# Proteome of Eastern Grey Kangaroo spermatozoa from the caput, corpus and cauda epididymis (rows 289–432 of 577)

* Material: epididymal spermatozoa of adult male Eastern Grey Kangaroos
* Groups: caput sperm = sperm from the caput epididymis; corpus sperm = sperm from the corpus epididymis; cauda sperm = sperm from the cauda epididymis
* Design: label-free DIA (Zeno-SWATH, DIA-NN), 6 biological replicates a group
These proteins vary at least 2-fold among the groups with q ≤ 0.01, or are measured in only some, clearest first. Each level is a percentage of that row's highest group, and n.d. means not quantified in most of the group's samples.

* LOC110195022 (Hemoglobin subunit beta) from Phascolarctos cinereus  caput sperm = 42, corpus sperm = 27, cauda sperm = 100
* BDH1 (D-beta-hydroxybutyrate dehydrogenase, mitochondrial) from Vombatus ursinus  caput sperm = 36, corpus sperm = 53, cauda sperm = 100
* CFAP57 (Cilia- and flagella-associated protein 57) from Vombatus ursinus  caput sperm = 42, corpus sperm = 54, cauda sperm = 100
* LOC110211154 (Uncharacterized protein LOC110211154 isoform X1) from Phascolarctos cinereus  caput sperm = 100, corpus sperm = 45, cauda sperm = 35
* PDK2 (Protein-serine/threonine kinase) from Phascolarctos cinereus  caput sperm = 100, corpus sperm = 58, cauda sperm = 45
* TUBB4B (Tubulin beta chain) from Vombatus ursinus  caput sperm = 41, corpus sperm = 56, cauda sperm = 100
* ATP1B3 (Sodium/potassium-transporting ATPase subunit beta) from Vombatus ursinus  caput sperm = 41, corpus sperm = 47, cauda sperm = 100
* RPL15 (Ribosomal protein L15) from Phascolarctos cinereus  caput sperm = 100, corpus sperm = 78, cauda sperm = 42
* VMP1 (Vacuole membrane protein 1) from Vombatus ursinus  caput sperm = 45, corpus sperm = 48, cauda sperm = 100
* DLAT (Acetyltransferase component of pyruvate dehydrogenase complex) from Phascolarctos cinereus  caput sperm = 46, corpus sperm = 52, cauda sperm = 100
* ARF4 (ADP-ribosylation factor) from Vombatus ursinus  caput sperm = 100, corpus sperm = 65, cauda sperm = 44
* ACSM3 (medium-chain acyl-CoA ligase) from Phascolarctos cinereus  caput sperm = 45, corpus sperm = 51, cauda sperm = 100
* AP2B1 (AP complex subunit beta) from Phascolarctos cinereus  caput sperm = 100, corpus sperm = 72, cauda sperm = 43
* RPL7 (Large ribosomal subunit protein uL30) from Phascolarctos cinereus  caput sperm = 100, corpus sperm = 77, cauda sperm = 41
* A0A4X2KLB3 (EF-hand domain-containing protein) from Vombatus ursinus  caput sperm = 48, corpus sperm = 58, cauda sperm = 100
* IAH1 (Isoamyl acetate-hydrolyzing esterase 1 homolog) from Vombatus ursinus  caput sperm = 33, corpus sperm = 100, cauda sperm = 69
* SRPRA (Signal recognition particle receptor subunit alpha) from Vombatus ursinus  caput sperm = 100, corpus sperm = 63, cauda sperm = 39
* PDCD6 (Programmed cell death protein 6) from Vombatus ursinus  caput sperm = 100, corpus sperm = 94, cauda sperm = 44
* AK9 (Adenylate kinase 9 isoform X1) from Phascolarctos cinereus  caput sperm = 43, corpus sperm = 52, cauda sperm = 100
* HK1 (hexokinase) from Phascolarctos cinereus  caput sperm = 42, corpus sperm = 58, cauda sperm = 100
* AK4 (Adenylate kinase 4, mitochondrial) from Vombatus ursinus  caput sperm = 100, corpus sperm = 38, cauda sperm = 44
* ACSL3 (long-chain-fatty-acid--CoA ligase) from Phascolarctos cinereus  caput sperm = 43, corpus sperm = 82, cauda sperm = 100
* CFAP276 (Cilia and flagella associated protein 276) from Vombatus ursinus  caput sperm = 38, corpus sperm = 59, cauda sperm = 100
* TRIM69 (E3 ubiquitin-protein ligase TRIM69 isoform X1) from Phascolarctos cinereus  caput sperm = 38, corpus sperm = 54, cauda sperm = 100
* ARMC12 (Armadillo repeat-containing protein 12) from Phascolarctos cinereus  caput sperm = 59, corpus sperm = 42, cauda sperm = 100
* MYH10 (Myosin-10) from Vombatus ursinus  caput sperm = 100, corpus sperm = 80, cauda sperm = 45
* CCDC63 (Coiled-coil domain-containing protein 63 isoform X1) from Phascolarctos cinereus  caput sperm = 46, corpus sperm = 61, cauda sperm = 100
* PPME1 (Protein phosphatase methylesterase 1) from Vombatus ursinus  caput sperm = 44, corpus sperm = 100, cauda sperm = 79
* CAMK4 (Calcium/calmodulin-dependent protein kinase type IV) from Vombatus ursinus  caput sperm = 45, corpus sperm = 55, cauda sperm = 100
* RPLP0 (60S acidic ribosomal protein P0) from Phascolarctos cinereus  caput sperm = 100, corpus sperm = 74, cauda sperm = 42
* DNAH6 (Dynein axonemal heavy chain 6) from Vombatus ursinus  caput sperm = 41, corpus sperm = 62, cauda sperm = 100
* TEKT3 (Tektin) from Phascolarctos cinereus  caput sperm = 40, corpus sperm = 53, cauda sperm = 100
* TUBB6 (Tubulin beta chain) from Phascolarctos cinereus  caput sperm = 47, corpus sperm = 56, cauda sperm = 100
* LOC114043057 (m7GpppN-mRNA hydrolase NUDT17) from Vombatus ursinus  caput sperm = 39, corpus sperm = 42, cauda sperm = 100
* STOML2 (Stomatin-like protein 2, mitochondrial) from Vombatus ursinus  caput sperm = 100, corpus sperm = 75, cauda sperm = 43
* CYC1 (Cytochrome c1, heme protein, mitochondrial) from Vombatus ursinus  caput sperm = 44, corpus sperm = 45, cauda sperm = 100
* HPRT1 (Hypoxanthine phosphoribosyltransferase) from Vombatus ursinus  caput sperm = 27, corpus sperm = 31, cauda sperm = 100
* SLC25A35 (Solute carrier family 25 member 35 isoform X2) from Phascolarctos cinereus  caput sperm = 53, corpus sperm = 100, cauda sperm = 40
* DNAJC13 (DnaJ homolog subfamily C member 13 isoform X2) from Phascolarctos cinereus  caput sperm = 100, corpus sperm = 89, cauda sperm = 47
* SPACA9 (Sperm acrosome associated 9) from Vombatus ursinus  caput sperm = 41, corpus sperm = 46, cauda sperm = 100
* LOC114024242 (Acyl-CoA dehydrogenase family member 9) from Vombatus ursinus  caput sperm = 43, corpus sperm = 56, cauda sperm = 100
* ZMYND12 (Zinc finger MYND domain-containing protein 12 isoform X2) from Phascolarctos cinereus  caput sperm = 41, corpus sperm = 55, cauda sperm = 100
* A0A4X2K303 (Dynamin-type G domain-containing protein) from Vombatus ursinus  caput sperm = 36, corpus sperm = 60, cauda sperm = 100
* FASN (Fatty acid synthase) from Phascolarctos cinereus  caput sperm = 38, corpus sperm = 60, cauda sperm = 100
* ROMO1 (Reactive oxygen species modulator 1) from Vombatus ursinus  caput sperm = 49, corpus sperm = 63, cauda sperm = 100
* LOC110203115 (Sodium/potassium-transporting ATPase subunit alpha) from Phascolarctos cinereus  caput sperm = 44, corpus sperm = 53, cauda sperm = 100
* FUNDC2 (FUN14 domain-containing protein 2) from Vombatus ursinus  caput sperm = 43, corpus sperm = 68, cauda sperm = 100
* DPM1 (Dolichol-phosphate mannosyltransferase subunit 1) from Vombatus ursinus  caput sperm = 100, corpus sperm = 72, cauda sperm = 44
* ERO1B (ERO1-like protein beta) from Phascolarctos cinereus  caput sperm = 100, corpus sperm = 59, cauda sperm = 40
* COX4I1 (Cytochrome c oxidase subunit 4) from Vombatus ursinus  caput sperm = 46, corpus sperm = 63, cauda sperm = 100
* CENPA (Centromere protein A) from Vombatus ursinus  caput sperm = 41, corpus sperm = 56, cauda sperm = 100
* HADH (Hydroxyacyl-coenzyme A dehydrogenase, mitochondrial) from Phascolarctos cinereus  caput sperm = 44, corpus sperm = 65, cauda sperm = 100
* ETFRF1 (Electron transfer flavoprotein regulatory factor 1) from Vombatus ursinus  caput sperm = 41, corpus sperm = 46, cauda sperm = 100
* SEC62 (Translocation protein SEC62) from Vombatus ursinus  caput sperm = 100, corpus sperm = 72, cauda sperm = 44
* SLC25A37 (Mitoferrin-1) from Vombatus ursinus  caput sperm = 44, corpus sperm = 58, cauda sperm = 100
* TMLHE (Trimethyllysine dioxygenase, mitochondrial) from Phascolarctos cinereus  caput sperm = 100, corpus sperm = 39, cauda sperm = 42
* DNAJA2 (DnaJ homolog subfamily A member 2) from Vombatus ursinus  caput sperm = 100, corpus sperm = 89, cauda sperm = 41
* DPYSL2 (Dihydropyrimidinase-related protein 2) from Vombatus ursinus  caput sperm = 100, corpus sperm = 89, cauda sperm = 41
* LOC114046439 (D-3-phosphoglycerate dehydrogenase) from Vombatus ursinus  caput sperm = 100, corpus sperm = 82, cauda sperm = 34
* FAM120A (Family with sequence similarity 120 member A) from Vombatus ursinus  caput sperm = 87, corpus sperm = 100, cauda sperm = 47
* PRKACA (cAMP-dependent protein kinase catalytic subunit alpha) from Phascolarctos cinereus  caput sperm = 44, corpus sperm = 74, cauda sperm = 100
* UQCC1 (Ubiquinol-cytochrome c reductase complex assembly factor 1) from Vombatus ursinus  caput sperm = 48, corpus sperm = 57, cauda sperm = 100
* RPS15A (Small ribosomal subunit protein uS8) from Phascolarctos cinereus  caput sperm = 100, corpus sperm = 82, cauda sperm = 48
* ATP2B4 (Plasma membrane calcium-transporting ATPase 1) from Phascolarctos cinereus  caput sperm = 49, corpus sperm = 59, cauda sperm = 100
* SLC25A20 (Mitochondrial carnitine/acylcarnitine carrier protein) from Phascolarctos cinereus  caput sperm = 100, corpus sperm = 61, cauda sperm = 41
* SSR4 (Translocon-associated protein subunit delta) from Phascolarctos cinereus  caput sperm = 100, corpus sperm = 71, cauda sperm = 40
* CAT (Catalase) from Phascolarctos cinereus  caput sperm = 49, corpus sperm = 41, cauda sperm = 100
* PLS1 (Plastin-1) from Phascolarctos cinereus  caput sperm = 44, corpus sperm = 100, cauda sperm = 50
* SEC23B (Protein transport protein SEC23) from Vombatus ursinus  caput sperm = 100, corpus sperm = 98, cauda sperm = 49
* ARMC4 (Armadillo repeat-containing protein 4 isoform X1) from Phascolarctos cinereus  caput sperm = 43, corpus sperm = 58, cauda sperm = 100
* RPL8 (Large ribosomal subunit protein uL2) from Vombatus ursinus  caput sperm = 100, corpus sperm = 79, cauda sperm = 40
* LOC110196025 (Probable C-mannosyltransferase DPY19L1 isoform X1) from Phascolarctos cinereus  caput sperm = 49, corpus sperm = 54, cauda sperm = 100
* M6PR (Cation-dependent mannose-6-phosphate receptor) from Vombatus ursinus  caput sperm = 100, corpus sperm = 63, cauda sperm = 46
* RPL31 (Large ribosomal subunit protein eL31) from Phascolarctos cinereus  caput sperm = 100, corpus sperm = 82, cauda sperm = 37
* ARCN1 (Coatomer subunit delta) from Phascolarctos cinereus  caput sperm = 100, corpus sperm = 75, cauda sperm = 47
* CHP1 (LOW QUALITY PROTEIN: calcineurin B homologous protein 1) from Phascolarctos cinereus  caput sperm = 38, corpus sperm = 55, cauda sperm = 100
* RTCB (RNA-splicing ligase RtcB homolog) from Vombatus ursinus  caput sperm = 100, corpus sperm = 68, cauda sperm = 48
* RPL27 (60S ribosomal protein L27) from Vombatus ursinus  caput sperm = 100, corpus sperm = 68, cauda sperm = 38
* ACADS (Short-chain specific acyl-CoA dehydrogenase, mitochondrial) from Phascolarctos cinereus  caput sperm = 49, corpus sperm = 60, cauda sperm = 100
* RPL12 (Large ribosomal subunit protein uL11) from Vombatus ursinus  caput sperm = 100, corpus sperm = 78, cauda sperm = 39
* SLC25A51 (Solute carrier family 25 member 51) from Phascolarctos cinereus  caput sperm = 46, corpus sperm = 51, cauda sperm = 100
* LOC114030066 (Acyl-coenzyme A thioesterase 1-like) from Vombatus ursinus  caput sperm = 100, corpus sperm = 61, cauda sperm = 47
* ECI1 (Enoyl-CoA delta isomerase 1, mitochondrial) from Vombatus ursinus  caput sperm = 61, corpus sperm = 47, cauda sperm = 100
* DNAJB11 (DnaJ homolog subfamily B member 11) from Vombatus ursinus  caput sperm = 100, corpus sperm = 64, cauda sperm = 49
* TUBB2B (Tubulin beta chain) from Phascolarctos cinereus  caput sperm = 48, corpus sperm = 57, cauda sperm = 100
* ALDOC (Fructose-bisphosphate aldolase) from Vombatus ursinus  caput sperm = 100, corpus sperm = 63, cauda sperm = 42
* FARSB (Phenylalanine--tRNA ligase beta subunit) from Phascolarctos cinereus  caput sperm = 99, corpus sperm = 100, cauda sperm = 46
* LRRC71 (Leucine rich repeat containing 71) from Vombatus ursinus  caput sperm = 46, corpus sperm = 54, cauda sperm = 100
* XPO7 (Exportin 7) from Vombatus ursinus  caput sperm = 47, corpus sperm = 58, cauda sperm = 100
* AGPAT5 (1-acylglycerol-3-phosphate O-acyltransferase 5) from Vombatus ursinus  caput sperm = 47, corpus sperm = 58, cauda sperm = 100
* LOC110200806 (LOW QUALITY PROTEIN: ATPase family AAA domain-containing protein 3-like) from Phascolarctos cinereus  caput sperm = 100, corpus sperm = 54, cauda sperm = 46
* DNAH3 (Dynein axonemal heavy chain 3) from Phascolarctos cinereus  caput sperm = 50, corpus sperm = 56, cauda sperm = 100
* LOC110209363 (Carnitine O-palmitoyltransferase 2, mitochondrial) from Phascolarctos cinereus  caput sperm = 43, corpus sperm = 54, cauda sperm = 100
* OAT (Ornithine aminotransferase) from Vombatus ursinus  caput sperm = 100, corpus sperm = 58, cauda sperm = 47
* AASS (Alpha-aminoadipic semialdehyde synthase, mitochondrial) from Vombatus ursinus  caput sperm = 100, corpus sperm = 82, cauda sperm = 39
* DNAH6 (Dynein heavy chain 6, axonemal) from Phascolarctos cinereus  caput sperm = 48, corpus sperm = 60, cauda sperm = 100
* RPS29 (Small ribosomal subunit protein uS14) from Phascolarctos cinereus  caput sperm = 97, corpus sperm = 100, cauda sperm = 41
* GNAI2 (Guanine nucleotide-binding protein G(i) subunit alpha-2) from Vombatus ursinus  caput sperm = 100, corpus sperm = 64, cauda sperm = 39
* RPL7A (60S ribosomal protein L7a) from Phascolarctos cinereus  caput sperm = 100, corpus sperm = 84, cauda sperm = 48
* HARS (Histidine--tRNA ligase, cytoplasmic) from Phascolarctos cinereus  caput sperm = 100, corpus sperm = 91, cauda sperm = 50
* DNAH1 (Dynein axonemal heavy chain 1) from Vombatus ursinus  caput sperm = 50, corpus sperm = 54, cauda sperm = 100
* GALNT7 (Polypeptide N-acetylgalactosaminyltransferase) from Phascolarctos cinereus  caput sperm = 100, corpus sperm = 68, cauda sperm = 39
* BLMH (Bleomycin hydrolase) from Phascolarctos cinereus  caput sperm = 48, corpus sperm = 69, cauda sperm = 100
* SFPQ (Splicing factor proline and glutamine rich) from Vombatus ursinus  caput sperm = 97, corpus sperm = 100, cauda sperm = 48
* SEC11C (Signal peptidase complex catalytic subunit SEC11) from Vombatus ursinus  caput sperm = 100, corpus sperm = 79, cauda sperm = 46
* AP2A1 (AP-2 complex subunit alpha) from Vombatus ursinus  caput sperm = 100, corpus sperm = 73, cauda sperm = 48
* CLDN1 (Claudin) from Vombatus ursinus  caput sperm = 93, corpus sperm = 100, cauda sperm = 42
* A0A4X2L448 (Uncharacterized protein) from Vombatus ursinus  caput sperm = 36, corpus sperm = 51, cauda sperm = 100
* NDUFAB1 (Acyl carrier protein) from Vombatus ursinus  caput sperm = 53, corpus sperm = 41, cauda sperm = 100
* SSR1 (Translocon-associated protein subunit alpha) from Phascolarctos cinereus  caput sperm = 100, corpus sperm = 53, cauda sperm = 42
* ROPN1L (Ropporin-1-like protein) from Phascolarctos cinereus  caput sperm = 46, corpus sperm = 55, cauda sperm = 100
* HP1BP3 (Heterochromatin protein 1-binding protein 3) from Phascolarctos cinereus  caput sperm = 54, corpus sperm = 100, cauda sperm = 40
* LOC110221072 (NADH-cytochrome b5 reductase) from Phascolarctos cinereus  caput sperm = 49, corpus sperm = 52, cauda sperm = 100
* MYO6 (Unconventional myosin-VI) from Phascolarctos cinereus  caput sperm = 48, corpus sperm = 88, cauda sperm = 100
* KRT19 (Keratin, type I cytoskeletal 19) from Phascolarctos cinereus  caput sperm = 32, corpus sperm = 26, cauda sperm = 100
* LOC110202688 (Melanoma-associated antigen F1-like) from Phascolarctos cinereus  caput sperm = 100, corpus sperm = 91, cauda sperm = 44
* ALDH6A1 (Methylmalonate-semialdehyde/malonate-semialdehyde dehydrogenase [acylating], mitochondrial) from Vombatus ursinus  caput sperm = 49, corpus sperm = 40, cauda sperm = 100
* CA3 (Carbonic anhydrase) from Phascolarctos cinereus  caput sperm = 100, corpus sperm = 88, cauda sperm = 39
* CHMP2A (Charged multivesicular body protein 2A) from Vombatus ursinus  caput sperm = 100, corpus sperm = 81, cauda sperm = 49
* DNAH12 (Dynein axonemal heavy chain 12) from Vombatus ursinus  caput sperm = 49, corpus sperm = 57, cauda sperm = 100
* SEC24C (SEC24 homolog C, COPII coat complex component) from Vombatus ursinus  caput sperm = 100, corpus sperm = 88, cauda sperm = 50
* MRPL47 (Large ribosomal subunit protein uL29m) from Vombatus ursinus  caput sperm = 100, corpus sperm = 50, cauda sperm = 46
* PPP3R1 (Protein phosphatase 3 regulatory subunit B, alpha) from Vombatus ursinus  caput sperm = 52, corpus sperm = 45, cauda sperm = 100
* G6PD (Glucose-6-phosphate 1-dehydrogenase) from Phascolarctos cinereus  caput sperm = 100, corpus sperm = 86, cauda sperm = 48
* LOC114050174 (Epoxide hydrolase) from Vombatus ursinus  caput sperm = 39, corpus sperm = 49, cauda sperm = 100
* RPL34 (Large ribosomal subunit protein eL34) from Phascolarctos cinereus  caput sperm = 94, corpus sperm = 100, cauda sperm = 36
* LOC110220707 (Fibrous sheath CABYR-binding protein-like) from Phascolarctos cinereus  caput sperm = 41, corpus sperm = 46, cauda sperm = 100
* LOC110202023 (Cytochrome c oxidase subunit 7A1, mitochondrial) from Phascolarctos cinereus  caput sperm = 44, corpus sperm = 66, cauda sperm = 100
* TM9SF3 (Transmembrane 9 superfamily member) from Vombatus ursinus  caput sperm = 100, corpus sperm = 79, cauda sperm = 43
* SAMD15 (Sterile alpha motif domain-containing protein 15) from Phascolarctos cinereus  caput sperm = 38, corpus sperm = 63, cauda sperm = 100
* GLUL (Glutamine synthetase) from Vombatus ursinus  caput sperm = 100, corpus sperm = 43, cauda sperm = 48
* RALA (small monomeric GTPase) from Vombatus ursinus  caput sperm = 49, corpus sperm = 66, cauda sperm = 100
* PPIL6 (Probable inactive peptidyl-prolyl cis-trans isomerase-like 6) from Vombatus ursinus  caput sperm = 45, corpus sperm = 56, cauda sperm = 100
* GMPR2 (GMP reductase) from Vombatus ursinus  caput sperm = 42, corpus sperm = 60, cauda sperm = 100
* EPHX1 (Epoxide hydrolase) from Phascolarctos cinereus  caput sperm = 37, corpus sperm = 47, cauda sperm = 100
* SCYL1 (N-terminal kinase-like protein) from Vombatus ursinus  caput sperm = 100, corpus sperm = 85, cauda sperm = 45
* A0A4X2L789 (MYC binding protein) from Vombatus ursinus  caput sperm = 45, corpus sperm = 60, cauda sperm = 100
* DCTN2 (Dynactin subunit 2) from Vombatus ursinus  caput sperm = 74, corpus sperm = 100, cauda sperm = 45
* WFS1 (Wolframin) from Vombatus ursinus  caput sperm = 100, corpus sperm = 88, cauda sperm = 47
* RPS25 (40S ribosomal protein S25) from Vombatus ursinus  caput sperm = 100, corpus sperm = 96, cauda sperm = 45
* ANXA4 (Annexin) from Vombatus ursinus  caput sperm = 100, corpus sperm = 69, cauda sperm = 45
* ETFB (Electron transfer flavoprotein subunit beta) from Vombatus ursinus  caput sperm = 55, corpus sperm = 50, cauda sperm = 100
* CSNK1G2 (non-specific serine/threonine protein kinase) from Phascolarctos cinereus  caput sperm = 46, corpus sperm = 52, cauda sperm = 100
* AGPS (Alkylglycerone-phosphate synthase) from Vombatus ursinus  caput sperm = 100, corpus sperm = 74, cauda sperm = 36